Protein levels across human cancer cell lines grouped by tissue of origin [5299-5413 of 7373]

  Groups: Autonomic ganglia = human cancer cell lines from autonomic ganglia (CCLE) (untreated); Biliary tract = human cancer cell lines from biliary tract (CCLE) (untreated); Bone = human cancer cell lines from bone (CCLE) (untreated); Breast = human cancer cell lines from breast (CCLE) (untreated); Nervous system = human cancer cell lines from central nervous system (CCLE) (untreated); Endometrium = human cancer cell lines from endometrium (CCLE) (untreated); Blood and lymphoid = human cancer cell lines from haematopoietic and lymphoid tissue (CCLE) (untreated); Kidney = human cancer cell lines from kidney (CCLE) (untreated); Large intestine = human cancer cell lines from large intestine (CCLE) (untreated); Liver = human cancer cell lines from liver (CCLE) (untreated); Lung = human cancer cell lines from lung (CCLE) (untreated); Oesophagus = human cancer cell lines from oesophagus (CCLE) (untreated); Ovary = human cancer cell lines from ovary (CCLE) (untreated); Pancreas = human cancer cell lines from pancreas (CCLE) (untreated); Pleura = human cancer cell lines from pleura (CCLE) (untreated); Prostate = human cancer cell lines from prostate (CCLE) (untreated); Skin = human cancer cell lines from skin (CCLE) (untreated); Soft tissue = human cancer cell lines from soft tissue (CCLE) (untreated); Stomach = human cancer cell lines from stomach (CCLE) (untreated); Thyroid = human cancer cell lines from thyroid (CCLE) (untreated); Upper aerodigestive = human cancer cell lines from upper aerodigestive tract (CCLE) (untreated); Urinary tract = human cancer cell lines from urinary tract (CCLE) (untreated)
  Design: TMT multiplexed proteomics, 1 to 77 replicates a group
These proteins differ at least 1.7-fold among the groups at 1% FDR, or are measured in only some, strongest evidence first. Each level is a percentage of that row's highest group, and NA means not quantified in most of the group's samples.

gene_name,protein_name,Autonomic ganglia,Biliary tract,Bone,Breast,Nervous system,Endometrium,Blood and lymphoid,Kidney,Large intestine,Liver,Lung,Oesophagus,Ovary,Pancreas,Pleura,Prostate,Skin,Soft tissue,Stomach,Thyroid,Upper aerodigestive,Urinary tract
NCR3LG1,Natural cytotoxicity triggering receptor 3 ligand 1,100,17,73,33,22,26,31,44,64,82,48,38,40,69,46,36,34,36,61,57,34,47
PDHA1,"Pyruvate dehydrogenase E1 component subunit alpha, somatic form, mitochondrial",60,61,71,56,58,74,63,41,59,71,62,56,83,58,60,100,58,66,56,52,53,47
GRAMD1B,Protein Aster-B,NA,NA,53,25,NA,22,NA,27,29,29,50,26,33,19,NA,100,42,32,29,NA,29,32
RFFL,E3 ubiquitin-protein ligase rififylin,NA,70,43,54,79,51,54,86,76,89,67,80,57,90,97,80,41,42,55,100,76,70
DHPS,Deoxyhypusine synthase,78,46,56,64,62,60,100,64,46,49,63,48,63,44,58,77,76,54,70,72,56,54
FRK,Tyrosine-protein kinase FRK,44,NA,32,48,35,31,57,61,69,80,49,64,35,54,36,43,33,36,100,45,87,53
CAPZA2,F-actin-capping protein subunit alpha-2,50,86,51,59,77,72,51,100,64,60,57,48,66,57,49,56,59,56,60,66,41,41
SRSF6,Serine/arginine-rich splicing factor 6,58,64,92,67,49,77,83,48,66,72,68,84,65,67,58,100,64,69,64,46,85,71
EPS15L1,Epidermal growth factor receptor substrate 15-like 1,74,79,98,86,84,87,100,93,65,72,74,69,82,67,66,94,72,73,70,76,54,65
CYP2U1,Cytochrome P450 2U1,NA,NA,85,42,94,56,40,52,NA,NA,62,35,NA,NA,NA,74,100,64,48,78,NA,NA
ING2,Inhibitor of growth protein 2,74,67,99,64,45,74,69,53,55,59,77,100,63,74,38,71,52,73,59,65,83,70
TARBP2,RISC-loading complex subunit TARBP2,78,100,91,64,64,62,98,65,64,76,74,76,66,62,53,65,65,73,50,49,62,67
CHRAC1,Chromatin accessibility complex protein 1,100,48,88,63,56,75,89,60,64,63,77,96,72,63,70,83,56,57,62,60,91,69
TBK1,Serine/threonine-protein kinase TBK1,50,54,44,81,67,52,87,90,73,65,71,55,58,60,100,58,74,74,82,81,48,63
SNRNP27,U4/U6.U5 small nuclear ribonucleoprotein 27 kDa protein,69,46,58,62,59,65,100,57,72,70,68,65,76,64,66,97,63,62,65,38,69,61
CHEK2,Serine/threonine-protein kinase Chk2,51,100,40,63,38,45,86,54,56,63,55,47,50,56,45,57,46,55,54,54,37,43
EML3,Echinoderm microtubule-associated protein-like 3,51,45,39,61,66,48,85,74,60,56,63,56,56,64,81,57,73,62,69,100,55,55
MROH1,Maestro heat-like repeat-containing protein family member 1,20,NA,17,34,27,20,25,42,30,24,25,24,26,26,100,29,21,20,25,47,27,29
ZNF296,Zinc finger protein 296,48,NA,100,NA,NA,NA,NA,NA,NA,NA,NA,NA,NA,NA,74,NA,NA,85,NA,NA,NA,NA
NIT1,Deaminated glutathione amidase,100,43,52,68,48,58,95,64,72,72,68,55,62,66,34,73,60,54,66,44,58,64
RBM10,RNA-binding protein 10,85,49,100,61,55,82,83,49,62,64,62,78,66,61,42,87,61,55,66,39,77,63
HSPD1,"60 kDa heat shock protein, mitochondrial",70,87,64,47,42,73,63,50,64,59,61,65,59,64,59,100,57,65,47,33,56,47
PHF3,PHD finger protein 3,75,79,94,55,53,77,75,47,57,77,63,100,73,63,55,48,50,56,59,51,84,86
ACBD6,Acyl-CoA-binding domain-containing protein 6,67,78,67,62,63,57,100,80,59,58,63,60,47,51,40,42,66,55,63,64,46,68
NDUFAF7,"Protein arginine methyltransferase NDUFAF7, mitochondrial",61,100,37,33,42,48,36,43,42,51,48,42,46,46,55,52,49,56,43,39,55,40
GOLGA2,Golgin subfamily A member 2,99,58,96,95,100,98,55,61,66,75,73,91,80,91,63,94,64,74,75,81,93,92
H6PD,GDH/6PGL endoplasmic bifunctional protein,28,55,42,49,100,60,32,57,56,67,48,54,61,55,76,50,55,62,58,98,65,43
SAR1A,Small COPII coat GTPase SAR1A,100,33,83,76,65,67,74,88,64,68,59,50,78,56,73,81,59,89,66,57,57,73
HNRNPK,Heterogeneous nuclear ribonucleoprotein K,85,62,100,68,58,76,92,60,70,73,73,82,69,71,51,82,63,67,65,51,68,78
UQCRH,"Cytochrome b-c1 complex subunit 6, mitochondrial",35,29,100,37,24,28,39,30,32,35,41,38,40,39,49,35,36,34,38,24,65,42
INIP,SOSS complex subunit C,99,43,100,63,42,68,82,50,63,56,61,86,65,61,45,90,63,77,62,33,77,64
MTFR2,Mitochondrial fission regulator 2,56,62,59,63,54,64,100,NA,80,47,58,64,51,61,37,52,57,59,50,25,87,63
GPCPD1,Glycerophosphocholine phosphodiesterase GPCPD1,31,NA,38,42,40,35,59,38,38,39,45,32,28,38,100,40,53,67,35,94,36,34
RUVBL1,RuvB-like 1,100,54,76,56,47,71,66,51,62,56,64,71,64,62,71,54,56,79,50,69,58,68
HSF1,Heat shock factor protein 1,72,68,55,61,45,51,83,57,58,47,54,53,67,64,100,53,65,46,59,49,53,60
RAD50,DNA repair protein RAD50,35,71,54,55,55,43,45,52,51,61,55,62,64,71,74,39,46,56,63,100,55,65
MRPL10,Large ribosomal subunit protein uL10m,100,55,33,40,36,37,29,35,37,50,40,47,40,42,45,45,37,42,34,37,38,34
NT5C3A,Cytosolic 5'-nucleotidase 3A,94,83,64,67,64,59,69,66,85,56,65,78,62,97,46,65,78,52,100,39,96,79
RABEP2,Rab GTPase-binding effector protein 2,54,78,60,74,59,48,100,74,69,51,62,54,62,55,48,57,60,49,66,52,51,76
PDCD2,Programmed cell death protein 2,71,79,76,73,53,72,100,85,69,68,74,87,69,67,59,71,75,76,69,37,66,67
ZNF148,Zinc finger protein 148,79,41,100,69,60,100,75,49,68,59,62,87,77,66,41,68,64,61,65,41,89,93
ACTA2,"Actin, aortic smooth muscle",41,100,55,71,78,67,67,82,60,71,65,63,69,64,50,44,53,76,65,70,63,66
ABHD17C,Alpha/beta hydrolase domain-containing protein 17C,38,NA,29,51,32,NA,32,NA,100,38,65,51,54,NA,NA,NA,NA,30,NA,NA,NA,78
NKIRAS2,NF-kappa-B inhibitor-interacting Ras-like protein 2,86,48,67,64,51,45,70,45,66,57,56,64,50,55,34,100,54,52,71,48,45,52
RPL7,Large ribosomal subunit protein uL30,40,80,37,60,63,38,57,72,60,59,60,49,64,62,63,52,66,68,69,100,82,56
NF1,Neurofibromin,37,88,52,56,77,65,46,67,70,63,63,67,60,80,100,53,86,61,75,92,59,67
BCL2,Apoptosis regulator Bcl-2,NA,NA,52,NA,37,26,100,NA,NA,NA,NA,42,58,35,NA,52,NA,35,NA,50,39,NA
CDC73,Parafibromin,87,98,74,72,90,100,67,63,77,81,85,88,81,82,44,92,71,88,82,79,91,84
ANKS3,Ankyrin repeat and SAM domain-containing protein 3,NA,NA,25,NA,NA,22,NA,100,NA,NA,NA,NA,NA,NA,28,NA,NA,32,NA,NA,NA,NA
PIAS3,E3 SUMO-protein ligase PIAS3,84,61,74,64,70,68,53,45,57,67,68,65,77,71,93,100,58,74,53,36,NA,80
NDUFA11,NADH dehydrogenase [ubiquinone] 1 alpha subcomplex subunit 11,NA,92,85,56,59,65,38,57,59,66,62,64,70,60,100,65,69,60,47,77,69,53
IFT56,Intraflagellar transport protein 56,NA,NA,65,82,100,67,41,84,77,50,74,64,79,73,NA,75,74,65,79,74,55,64
CAPNS1,Calpain small subunit 1,34,36,30,54,41,32,37,76,54,30,41,34,41,51,100,42,38,53,43,87,38,38
NRM,Nurim,80,87,67,66,87,69,52,67,50,81,66,76,67,77,49,67,61,81,50,100,77,87
RARS2,"Probable arginine--tRNA ligase, mitochondrial",36,56,54,46,53,41,31,43,53,59,48,50,56,49,52,32,44,56,45,100,56,54
KCTD15,BTB/POZ domain-containing protein KCTD15,74,81,48,85,40,59,65,40,36,50,61,71,97,48,44,88,100,69,73,54,57,57
MRPL1,Large ribosomal subunit protein uL1m,75,48,63,51,39,70,46,41,59,51,63,62,61,59,52,100,41,54,51,49,54,54
TERF2,Telomeric repeat-binding factor 2,84,49,64,76,71,79,100,58,90,88,77,76,69,86,60,53,57,65,70,82,76,84
NUP42,Nucleoporin NUP42,88,56,100,58,60,85,75,51,68,68,69,86,62,61,34,70,64,62,59,43,78,63
HOOK3,Protein Hook homolog 3,81,46,69,76,84,56,98,90,57,63,66,48,55,54,100,60,88,94,65,85,52,72
SLC25A16,Solute carrier family 25 member 16,NA,NA,33,40,56,NA,28,37,32,45,39,35,36,42,97,100,42,35,35,52,45,35
NMT1,Glycylpeptide N-tetradecanoyltransferase 1,59,63,58,57,76,50,71,100,66,72,63,43,67,57,85,55,66,60,62,95,50,55
NDUFAF4,NADH dehydrogenase [ubiquinone] 1 alpha subcomplex assembly factor 4,100,38,70,48,50,72,75,40,65,64,70,60,68,56,44,65,75,45,49,45,52,53
ZC3HC1,Zinc finger C3HC-type protein 1,90,78,100,66,83,98,72,86,62,78,77,76,82,71,50,78,76,87,62,61,73,70
RGL2,Ral guanine nucleotide dissociation stimulator-like 2,77,61,49,67,63,44,48,59,59,53,55,41,51,48,90,76,71,35,69,100,35,51
CENPQ,Centromere protein Q,100,54,96,70,67,66,90,42,68,73,72,78,64,73,40,65,67,63,56,55,69,83
NEDD9,Enhancer of filamentation 1,NA,NA,57,NA,NA,NA,NA,NA,NA,NA,NA,NA,100,NA,NA,94,NA,64,NA,32,48,NA
TECPR1,Tectonin beta-propeller repeat-containing protein 1,NA,NA,49,65,84,49,94,76,79,59,80,45,46,77,74,62,100,77,65,76,59,50
ADD3,Gamma-adducin,56,41,100,45,64,47,48,86,98,70,46,57,89,66,71,57,57,52,86,56,61,51
RXRA,Retinoic acid receptor RXR-alpha,51,NA,60,67,50,52,48,59,55,73,48,71,44,54,54,65,45,71,70,60,94,100
CHMP7,Charged multivesicular body protein 7,95,41,90,74,74,65,100,87,82,58,73,62,59,53,78,80,87,80,81,78,53,70
CIAO1,Probable cytosolic iron-sulfur protein assembly protein CIAO1,95,70,58,56,52,63,100,77,69,61,68,56,59,65,64,60,73,69,53,53,56,62
CBR1,Carbonyl reductase [NADPH] 1,60,34,40,44,50,36,45,56,60,42,50,38,32,52,77,91,75,37,42,100,28,36
VPS50,Syndetin,57,72,49,88,92,51,78,100,97,74,82,66,68,71,75,92,82,63,81,93,58,72
PPP1R3D,Protein phosphatase 1 regulatory subunit 3D,100,NA,53,96,44,61,68,82,55,38,62,60,48,65,75,62,89,47,61,69,56,53
IPO13,Importin-13,65,50,64,78,100,50,83,99,67,59,69,51,61,59,77,65,82,75,63,NA,71,59
RPL18A,Large ribosomal subunit protein eL20,38,62,41,59,71,41,61,77,61,63,60,56,65,64,91,44,68,70,73,100,77,52
NDUFAB1,"Acyl carrier protein, mitochondrial",54,39,100,53,36,56,72,44,60,41,53,54,50,52,38,81,51,49,50,28,71,48
GTF2H5,General transcription factor IIH subunit 5,85,74,100,49,39,84,83,53,55,68,62,75,62,74,50,83,67,61,35,50,91,86
CYCS,Cytochrome c,100,40,48,46,56,56,51,31,53,57,59,51,48,52,52,82,65,40,57,42,60,56
STX18,Syntaxin-18,45,100,59,55,49,61,45,36,51,62,64,56,70,62,57,83,55,73,59,81,60,55
SLIRP,"SRA stem-loop-interacting RNA-binding protein, mitochondrial",75,100,64,53,42,81,74,51,67,76,70,92,68,74,52,73,61,77,50,38,74,56
REXO4,RNA exonuclease 4,86,41,70,48,39,56,52,43,51,62,55,73,60,50,53,54,46,52,43,48,100,46
PPP3R2,Calcineurin subunit B type 2,61,22,80,NA,36,50,100,36,53,51,NA,48,53,49,56,60,37,32,53,58,NA,48
NCDN,Neurochondrin,52,39,63,69,75,47,82,81,56,61,68,53,62,50,100,72,83,80,86,91,59,61
MAPRE3,Microtubule-associated protein RP/EB family member 3,49,69,67,59,94,43,54,100,57,63,69,53,46,54,73,73,75,58,58,77,39,61
PERP,p53 apoptosis effector related to PMP-22,NA,NA,NA,NA,NA,NA,NA,NA,NA,NA,NA,45,NA,NA,NA,NA,NA,NA,NA,NA,100,NA
THOP1,Thimet oligopeptidase,55,44,57,62,61,58,100,78,83,67,65,58,54,60,87,63,72,68,79,93,44,59
NEMF,Ribosome quality control complex subunit NEMF,47,75,58,81,66,61,94,65,83,65,71,61,66,60,100,72,83,83,73,97,65,62
ZNF771,Zinc finger protein 771,NA,NA,73,34,49,48,40,NA,34,NA,39,45,63,32,23,41,NA,100,33,42,45,46
CXXC1,CXXC-type zinc finger protein 1,100,47,68,61,56,49,80,47,57,57,64,68,65,58,46,65,58,59,55,52,69,73
HES1,Transcription factor HES-1,37,44,100,43,23,47,26,36,50,44,32,71,39,51,19,30,42,25,58,37,37,44
NCBP3,Nuclear cap-binding protein subunit 3,65,64,84,62,58,100,71,51,64,58,67,87,69,64,77,86,53,73,66,44,88,69
TRMT112,Multifunctional methyltransferase subunit TRM112-like protein,58,50,70,61,52,65,100,58,75,58,64,64,56,63,53,71,70,60,55,44,46,51
TAB2,TGF-beta-activated kinase 1 and MAP3K7-binding protein 2,43,41,88,59,56,52,100,80,57,53,56,58,46,53,53,36,53,60,60,40,45,61
GYS1,"Glycogen [starch] synthase, muscle",29,27,39,52,52,36,37,56,43,43,34,31,39,33,55,33,56,57,38,100,41,38
PURA,Transcriptional activator protein Pur-alpha,64,26,49,56,58,60,47,49,56,49,60,61,67,57,71,100,65,49,55,66,46,55
METTL3,N(6)-adenosine-methyltransferase catalytic subunit METTL3,100,69,63,55,52,65,82,51,69,66,76,69,67,58,83,82,66,84,71,60,55,66
ARGLU1,Arginine and glutamate-rich protein 1,69,63,66,68,56,68,100,57,79,57,69,81,64,68,51,77,64,56,77,54,79,93
CENPT,Centromere protein T,58,41,100,58,45,66,78,39,64,57,56,63,54,61,39,49,49,55,56,42,54,66
SURF2,Surfeit locus protein 2,100,35,75,82,54,57,95,48,86,70,85,95,91,77,51,71,70,58,98,84,74,71
USP42,Ubiquitin carboxyl-terminal hydrolase 42,75,NA,99,61,68,89,55,58,68,78,75,90,71,67,54,67,61,100,80,37,99,60
NT5C2,Cytosolic purine 5'-nucleotidase,35,47,29,62,48,41,65,69,67,64,53,51,57,59,100,60,43,72,58,60,45,53
ANKRD46,Ankyrin repeat domain-containing protein 46,NA,61,100,58,53,75,58,51,45,45,NA,49,54,46,45,79,60,86,53,23,66,43
SFSWAP,"Splicing factor, suppressor of white-apricot homolog",100,78,84,58,54,77,74,57,59,64,67,94,65,66,49,81,60,60,60,42,91,81
TMEM59,Transmembrane protein 59,51,70,54,64,74,66,38,49,74,49,57,48,49,80,43,81,53,45,100,44,55,52
SKI,Ski oncogene,23,NA,45,27,36,26,40,23,43,35,30,42,43,61,61,100,43,33,43,24,35,26
RTF1,RNA polymerase-associated protein RTF1 homolog,77,62,65,69,58,73,100,67,75,69,70,73,71,69,55,95,67,70,73,51,71,79
MCC,Colorectal mutant cancer protein,35,22,32,29,35,23,28,20,22,34,31,51,27,27,100,25,51,63,21,56,42,32
SLC9A7,Sodium/hydrogen exchanger 7,NA,66,30,59,79,38,40,60,45,45,54,31,43,92,93,70,54,40,44,100,81,83
MRI1,Methylthioribose-1-phosphate isomerase,72,40,55,57,37,40,100,49,57,57,54,38,53,49,90,74,51,56,43,81,45,57
RAP2B,Ras-related protein Rap-2b,24,75,53,58,48,50,46,51,45,50,49,69,56,67,63,34,59,50,59,92,100,58
LSM2,U6 snRNA-associated Sm-like protein LSm2,100,49,88,71,64,88,93,61,75,74,82,75,75,89,52,77,67,73,71,46,68,77
FRMD8,FERM domain-containing protein 8,82,100,48,60,67,68,45,91,50,67,53,72,55,59,72,49,58,56,50,51,100,58
ARLN,Sarcoplasmic/endoplasmic reticulum calcium ATPase regulator ARLN,NA,29,54,76,100,67,48,60,40,53,56,56,66,60,53,83,63,89,52,49,63,NA